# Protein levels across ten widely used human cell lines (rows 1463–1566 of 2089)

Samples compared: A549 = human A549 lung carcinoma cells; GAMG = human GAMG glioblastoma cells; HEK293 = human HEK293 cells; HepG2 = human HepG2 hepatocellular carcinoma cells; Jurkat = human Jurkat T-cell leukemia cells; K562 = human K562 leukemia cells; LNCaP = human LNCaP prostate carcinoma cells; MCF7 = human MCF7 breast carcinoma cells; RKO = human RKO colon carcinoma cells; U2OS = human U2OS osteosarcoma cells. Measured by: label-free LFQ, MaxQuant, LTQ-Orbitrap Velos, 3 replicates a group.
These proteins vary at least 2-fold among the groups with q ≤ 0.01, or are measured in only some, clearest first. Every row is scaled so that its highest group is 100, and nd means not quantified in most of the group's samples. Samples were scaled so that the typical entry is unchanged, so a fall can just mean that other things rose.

| Symbol | Protein id | Protein | A549 | GAMG | HEK293 | HepG2 | Jurkat | K562 | LNCaP | MCF7 | RKO | U2OS |
| --- | --- | --- | --- | --- | --- | --- | --- | --- | --- | --- | --- | --- |
| DUSP3 | P51452 | Dual specificity protein phosphatase 3 | 28 | 71 | 25 | 100 | 21 | 9 | 27 | 28 | 49 | 80 |
| HSPA14 | Q0VDF9 | Heat shock 70 kDa protein 14 | 32 | 16 | 40 | 9 | 19 | 100 | 24 | 27 | 50 | 18 |
| GNS | P15586 | N-acetylglucosamine-6-sulfatase | 19 | 100 | 30 | 63 | 16 | 7 | 92 | 6 | 13 | 18 |
| DFFB | O76075 | DNA fragmentation factor subunit beta | 9 | 16 | 28 | 6 | 53 | 12 | 100 | 23 | 92 | nd |
| PRKAA2 | P54646 | 5'-AMP-activated protein kinase catalytic subunit alpha-2 | 52 | 12 | 100 | 37 | nd | nd | 4 | 9 | nd | 34 |
| PRKAR1A | P10644 | cAMP-dependent protein kinase type I-alpha regulatory subunit | 47 | 91 | 46 | 100 | 75 | 18 | 48 | 54 | 8 | 38 |
| TIMM13 | Q9Y5L4 | Mitochondrial import inner membrane translocase subunit Tim13 | 35 | 27 | 53 | 45 | 13 | 65 | 100 | 21 | 44 | 13 |
| PLCB3 | Q01970 | 1-phosphatidylinositol 4,5-bisphosphate phosphodiesterase beta-3 | 44 | 100 | 46 | 6 | 24 | 49 | 11 | 98 | 40 | 71 |
| CENPV | Q7Z7K6 | Centromere protein V | 68 | 15 | 48 | 49 | 100 | 46 | 7 | 21 | nd | 14 |
| EXD2 | Q9NVH0 | Exonuclease 3'-5' domain-containing protein 2 | 19 | 53 | 26 | 15 | 6 | 5 | 100 | 59 | 15 | 9 |
| SPR | P35270 | Sepiapterin reductase | 99 | 7 | 8 | 100 | 8 | 5 | 14 | 17 | 38 | 12 |
| SLC38A1 | Q9H2H9 | Sodium-coupled neutral amino acid symporter 1 | 50 | 24 | 29 | 25 | 8 | 10 | 42 | 47 | 100 | 5 |
| TAOK3 | Q9H2K8 | Serine/threonine-protein kinase TAO3 | 56 | 48 | 20 | 23 | 48 | 89 | 100 | 43 | 10 | 24 |
| TAF15 | Q92804 | TATA-binding protein-associated factor 2N | 19 | 13 | 100 | 4 | 15 | 13 | 25 | 10 | 5 | 6 |
| INPP5B | P32019 | Type II inositol 1,4,5-trisphosphate 5-phosphatase | 4 | 12 | 80 | 7 | 100 | 51 | 18 | 13 | 17 | 19 |
| PIGG | Q5H8A4 | GPI ethanolamine phosphate transferase 2, catalytic subunit | 45 | 70 | 100 | 17 | 37 | 82 | 88 | 6 | 40 | 34 |
| SLC7A2 | P52569 | Cationic amino acid transporter 2 | 8 | 18 | 19 | 36 | 24 | 18 | 100 | 61 | 46 | 57 |
| AHCYL1 | O43865 | S-adenosylhomocysteine hydrolase-like protein 1 | 38 | 100 | 62 | 12 | 43 | 12 | 70 | 41 | 28 | 41 |
| MAGI3 | Q5TCQ9 | Membrane-associated guanylate kinase, WW and PDZ domain-containing protein 3 | 27 | 25 | 100 | 8 | nd | 9 | 10 | 34 | 11 | 86 |
| SRGAP2 | O75044 | SLIT-ROBO Rho GTPase-activating protein 2 | 81 | 100 | 11 | 9 | 18 | 7 | 4 | 19 | 10 | 22 |
| TMEM205 | Q6UW68 | Transmembrane protein 205 | 22 | 10 | 11 | 16 | 13 | 22 | 100 | 57 | 23 | 5 |
| ITGB1 | P05556 | Integrin beta-1 | 100 | 99 | 16 | 25 | 7 | 13 | 26 | 21 | 45 | 63 |
| B4DDJ2 | B4DDJ2 | cDNA FLJ59459, highly similar to WW domain-binding protein 2 | 26 | 100 | 44 | 7 | 24 | 9 | 10 | 12 | 56 | 71 |
| NCAPG | Q9BPX3 | Condensin complex subunit 3 | 100 | 59 | 25 | 12 | 66 | 55 | 6 | 48 | 39 | 77 |
| TLN1 | Q9Y490 | Talin-1 | 70 | 100 | 25 | 43 | 59 | 66 | 19 | 13 | 24 | 65 |
| BCR | P11274 | Breakpoint cluster region protein | 14 | 20 | 14 | 13 | 61 | 100 | 21 | 36 | 9 | 5 |
| NFATC3 | Q12968 | Nuclear factor of activated T-cells, cytoplasmic 3 | 6 | nd | 4 | nd | 34 | 100 | nd | nd | 31 | 12 |
| GGCX | P38435 | Vitamin K-dependent gamma-carboxylase | 9 | 51 | 19 | 100 | 7 | 10 | 22 | 17 | 10 | 45 |
| USP54 | Q70EL1 | Ubiquitin carboxyl-terminal hydrolase 54 | 42 | 10 | 10 | 5 | 8 | 6 | 100 | 5 | 16 | 31 |
| IGBP1 | P78318 | Immunoglobulin-binding protein 1 | 77 | 67 | 100 | 31 | 31 | 34 | 13 | 20 | 11 | 52 |
| RIOK1 | Q9BRS2 | Serine/threonine-protein kinase RIO1 | 24 | 5 | 32 | 38 | 18 | 100 | 5 | 38 | 56 | 14 |
| FBXL6 | Q8N531 | F-box/LRR-repeat protein 6 | 13 | nd | 4 | 8 | 5 | 5 | nd | 100 | nd | 11 |
| TRIM27 | P14373 | Zinc finger protein RFP | 14 | 9 | 50 | 100 | 43 | 20 | 21 | 57 | 24 | 12 |
| SLC9A1 | P19634 | Sodium/hydrogen exchanger 1 | 7 | 8 | nd | 5 | nd | nd | 100 | 13 | 7 | 17 |
| CAPNS1 | P04632 | Calpain small subunit 1 | 100 | 71 | 9 | 61 | 15 | 10 | 26 | 22 | 44 | 56 |
| ASAP2 | O43150 | Arf-GAP with SH3 domain, ANK repeat and PH domain-containing protein 2 | 25 | 100 | 18 | 11 | 13 | 6 | 50 | 60 | 47 | 10 |
| PTBP3 | O95758 | Polypyrimidine tract-binding protein 3 | 34 | 30 | 19 | 21 | 12 | 39 | 17 | 32 | 100 | 6 |
| CD46 | P15529 | Membrane cofactor protein | 74 | 35 | 14 | 100 | 8 | 8 | 31 | 34 | 6 | 36 |
| ASMTL | O95671 | Probable bifunctional dTTP/UTP pyrophosphatase/methyltransferase protein | 8 | 65 | 30 | 16 | 62 | 28 | 35 | 100 | 68 | 13 |
| AGPAT5 | Q9NUQ2 | 1-acyl-sn-glycerol-3-phosphate acyltransferase epsilon | 65 | 25 | 9 | 80 | 29 | 35 | 100 | 42 | 43 | 16 |
| ERAL1 | O75616 | GTPase Era, mitochondrial | 100 | 18 | 29 | 38 | 9 | 72 | 49 | 79 | 11 | 50 |
| ENG | P17813 | Endoglin | nd | 100 | nd | nd | nd | nd | nd | nd | nd | 6 |
| HK1 | P19367 | Hexokinase-1 | 23 | 100 | 42 | 12 | 41 | 86 | 80 | 62 | 67 | 46 |
| NEK9 | Q8TD19 | Serine/threonine-protein kinase Nek9 | 47 | 31 | 64 | 49 | 100 | 19 | 86 | 9 | 34 | 15 |
| BCKDK | O14874 | Branched-chain alpha-ketoacid dehydrogenase kinase | 11 | 11 | 26 | 17 | 6 | nd | 100 | 25 | 51 | 9 |
| DGKZ | Q13574 | Diacylglycerol kinase zeta | 7 | 6 | 13 | 4 | 100 | 10 | 6 | 26 | 9 | 30 |
| CD82 | P27701 | CD82 antigen | nd | 100 | nd | nd | 80 | nd | 11 | 22 | nd | 5 |
| TRPV2 | Q9Y5S1 | Transient receptor potential cation channel subfamily V member 2 | nd | nd | 4 | 17 | 14 | 100 | nd | nd | nd | nd |
| LSR | Q86X29 | Lipolysis-stimulated lipoprotein receptor | 39 | 7 | 32 | 29 | 12 | 40 | 64 | 100 | 4 | 30 |
| NUSAP1 | Q9BXS6 | Nucleolar and spindle-associated protein 1 | 13 | 9 | 17 | 4 | 59 | 35 | 62 | 15 | 7 | 100 |
| ZNF740 | Q8NDX6 | Zinc finger protein 740 | 13 | 5 | 5 | nd | nd | nd | 50 | 100 | 10 | 27 |
| MYO9B | Q13459 | Unconventional myosin-IXb | 28 | 100 | 81 | 19 | 34 | 50 | 5 | 26 | 65 | 42 |
| PPP3CA | Q08209 | Protein phosphatase 3 catalytic subunit alpha | 27 | 21 | 10 | 23 | 9 | 7 | 36 | 45 | 16 | 100 |
| TBC1D2B | Q9UPU7 | TBC1 domain family member 2B | 4 | 13 | 55 | 6 | 100 | 11 | 25 | 24 | 23 | 24 |
| TFCP2 | Q12800 | Alpha-globin transcription factor CP2 | 49 | 70 | 55 | 40 | 47 | 100 | 9 | 10 | 43 | 61 |
| NOC3L | Q8WTT2 | Nucleolar complex protein 3 homolog | 43 | 8 | 22 | 37 | 29 | 40 | 28 | 27 | 100 | 46 |
| USP48 | Q86UV5 | Ubiquitin carboxyl-terminal hydrolase 48 | 15 | 24 | 38 | 13 | 43 | 100 | 17 | 19 | 42 | 25 |
| TAX1BP3 | O14907 | Tax1-binding protein 3 | 66 | 86 | 11 | 32 | 33 | nd | 19 | 100 | 11 | 95 |
| PTPRG | P23470 | Receptor-type tyrosine-protein phosphatase gamma | 5 | 100 | 11 | 21 | 4 | 7 | 26 | 7 | 11 | 33 |
| RPS15A | P62244 | Small ribosomal subunit protein uS8 | 100 | 12 | 14 | 8 | 24 | 11 | 37 | 5 | 8 | 9 |
| NUDT5 | Q9UKK9 | ADP-sugar pyrophosphatase | 39 | 17 | 35 | 51 | 57 | 74 | 11 | 28 | 100 | 40 |
| TTF2 | Q9UNY4 | Transcription termination factor 2 | 13 | 52 | 43 | 6 | 6 | 33 | 13 | 100 | 63 | 58 |
| ASAP1 | Q9ULH1 | Arf-GAP with SH3 domain, ANK repeat and PH domain-containing protein 1 | 18 | 44 | 7 | 7 | 22 | 11 | 8 | 13 | 49 | 100 |
| MDP1 | Q86V88 | Magnesium-dependent phosphatase 1 | 28 | 8 | 15 | 25 | 74 | nd | 62 | 100 | 16 | 47 |
| PFKFB3 | Q16875 | 6-phosphofructo-2-kinase/fructose-2,6-bisphosphatase 3 | 100 | 6 | 8 | nd | 15 | nd | 13 | 31 | 94 | 9 |
| EPM2AIP1 | Q7L775 | EPM2A-interacting protein 1 | 8 | 52 | 9 | 16 | 16 | 28 | 100 | 25 | 7 | 20 |
| FHIP2A | Q5W0V3 | FHF complex subunit HOOK interacting protein 2A | 19 | 15 | 23 | 13 | 100 | 8 | 47 | 17 | 15 | 27 |
| LZTFL1 | Q9NQ48 | Leucine zipper transcription factor-like protein 1 | 8 | 63 | 56 | 8 | 100 | 25 | 32 | 11 | 37 | 64 |
| ADCK1 | Q86TW2 | AarF domain-containing protein kinase 1 | 6 | 11 | 9 | 11 | 10 | 5 | 43 | 100 | nd | 9 |
| USE1 | Q9NZ43 | Vesicle transport protein USE1 | 61 | 30 | 5 | 72 | 80 | 17 | 100 | 56 | 81 | 49 |
| BCL10 | O95999 | B-cell lymphoma/leukemia 10 | 10 | 47 | 17 | 7 | 24 | 13 | 15 | 10 | 100 | 46 |
| RIDA | P52758 | 2-iminobutanoate/2-iminopropanoate deaminase | 15 | 19 | 15 | 35 | 15 | 100 | 65 | 19 | 81 | 8 |
| CDCA8 | Q53HL2 | Borealin | 13 | 6 | 21 | 8 | 39 | 91 | 16 | 52 | 23 | 100 |
| ZBTB7A | O95365 | Zinc finger and BTB domain-containing protein 7A | 15 | 28 | 36 | 6 | 50 | 60 | 7 | 100 | 28 | 28 |
| VWA8 | A3KMH1 | von Willebrand factor A domain-containing protein 8 | 21 | 11 | 20 | 67 | 54 | 11 | 80 | 25 | 100 | 19 |
| ARFGEF1 | Q9Y6D6 | Brefeldin A-inhibited guanine nucleotide-exchange protein 1 | 31 | 72 | 17 | 27 | 45 | 9 | 49 | 6 | 100 | 23 |
| FAM111B | Q6SJ93 | Serine protease FAM111B | 35 | 15 | 7 | 7 | 15 | 18 | 9 | 72 | 12 | 100 |
| SLC27A3 | Q5K4L6 | Long-chain fatty acid transport protein 3 | nd | 4 | 5 | 7 | 8 | nd | nd | 100 | nd | nd |
| UBR2 | Q8IWV8 | E3 ubiquitin-protein ligase UBR2 | 29 | 26 | 42 | 74 | 33 | 100 | 11 | 48 | 50 | 92 |
| FAR1 | Q8WVX9 | Fatty acyl-CoA reductase 1 | 54 | 100 | 13 | nd | 7 | 8 | 7 | 32 | 13 | 15 |
| ZEB1 | P37275 | Zinc finger E-box-binding homeobox 1 | 5 | 5 | 7 | nd | 10 | nd | nd | nd | 100 | 11 |
| GCA | P28676 | Grancalcin | 9 | 23 | 95 | 44 | 20 | nd | 50 | 100 | 7 | 8 |
| DNAJC19 | Q96DA6 | Mitochondrial import inner membrane translocase subunit TIM14 | 6 | 8 | 15 | 21 | 17 | 6 | 100 | 19 | 25 | 9 |
| FOXRED1 | Q96CU9 | FAD-dependent oxidoreductase domain-containing protein 1 | 18 | 28 | 18 | 25 | 34 | 25 | 100 | 14 | 71 | 8 |
| ABCC4 | O15439 | ATP-binding cassette sub-family C member 4 | 55 | 11 | 10 | 11 | 12 | 14 | 100 | 10 | 14 | 12 |
| PLOD3 | O60568 | Multifunctional procollagen lysine hydroxylase and glycosyltransferase LH3 | 27 | 73 | 23 | 66 | 11 | 38 | 37 | 100 | 22 | 45 |
| SMC4 | Q9NTJ3 | Structural maintenance of chromosomes protein 4 | 57 | 48 | 100 | 10 | 100 | 85 | 14 | 46 | 35 | 76 |
| NDUFV3 | P56181 | NADH dehydrogenase [ubiquinone] flavoprotein 3, mitochondrial | 29 | 6 | 19 | 15 | 6 | 11 | 100 | 8 | 24 | 13 |
| GNB1 | P62873 | Guanine nucleotide-binding protein G(I)/G(S)/G(T) subunit beta-1 | 54 | 100 | 20 | 24 | 44 | 9 | 11 | 18 | 26 | 20 |
| NEDD1 | Q8NHV4 | Protein NEDD1 | 41 | 92 | 100 | 7 | 77 | 14 | 44 | 14 | 53 | 66 |
| PIK3CA | P42336 | Phosphatidylinositol 4,5-bisphosphate 3-kinase catalytic subunit alpha isoform | 6 | 50 | 22 | 9 | 100 | 10 | 9 | 46 | 35 | 46 |
| UROD | P06132 | Uroporphyrinogen decarboxylase | 5 | 21 | 42 | 16 | 15 | 100 | 18 | 12 | 40 | 48 |
| STXBP2 | Q15833 | Syntaxin-binding protein 2 | 32 | 12 | 40 | 35 | 80 | 100 | 20 | 52 | 23 | 21 |
| MLKL | Q8NB16 | Mixed lineage kinase domain-like protein | 73 | 7 | 20 | 5 | 41 | 22 | 5 | 100 | 30 | 18 |
| RBM14 | Q96PK6 | RNA-binding protein 14 | 71 | 42 | 100 | 19 | 39 | 49 | 40 | 60 | 10 | 60 |
| EEA1 | Q15075 | Early endosome antigen 1 | 19 | 100 | 22 | 61 | 12 | 23 | 23 | 16 | 48 | 26 |
| YBEY | P58557 | Endoribonuclease YbeY | 52 | 5 | 21 | nd | nd | 5 | 46 | 40 | 100 | nd |
| PRCC | Q92733 | Proline-rich protein PRCC | 17 | 30 | 100 | 17 | 5 | 80 | 44 | 59 | 20 | 49 |
| STXBP1 | P61764 | Syntaxin-binding protein 1 | 17 | 100 | 23 | 13 | 42 | 10 | 21 | 17 | 57 | 11 |
| TMEM168 | Q9H0V1 | Transmembrane protein 168 | 13 | 16 | 5 | 9 | 21 | 48 | 100 | 28 | 31 | 16 |
| RNF181 | Q9P0P0 | E3 ubiquitin-protein ligase RNF181 | 70 | 44 | 100 | 12 | 74 | 65 | 7 | 19 | 15 | 64 |
| OSBPL8 | Q9BZF1 | Oxysterol-binding protein-related protein 8 | 18 | 16 | 17 | 12 | 29 | 22 | 31 | 18 | 100 | 10 |
| TRMT5 | Q32P41 | tRNA (guanine(37)-N(1))-methyltransferase | 21 | 5 | 29 | 31 | 21 | 29 | 45 | 48 | 53 | 100 |
| TCAF1 | Q9Y4C2 | TRPM8 channel-associated factor 1 | 29 | 28 | 37 | 47 | 6 | 55 | 46 | 100 | 14 | 29 |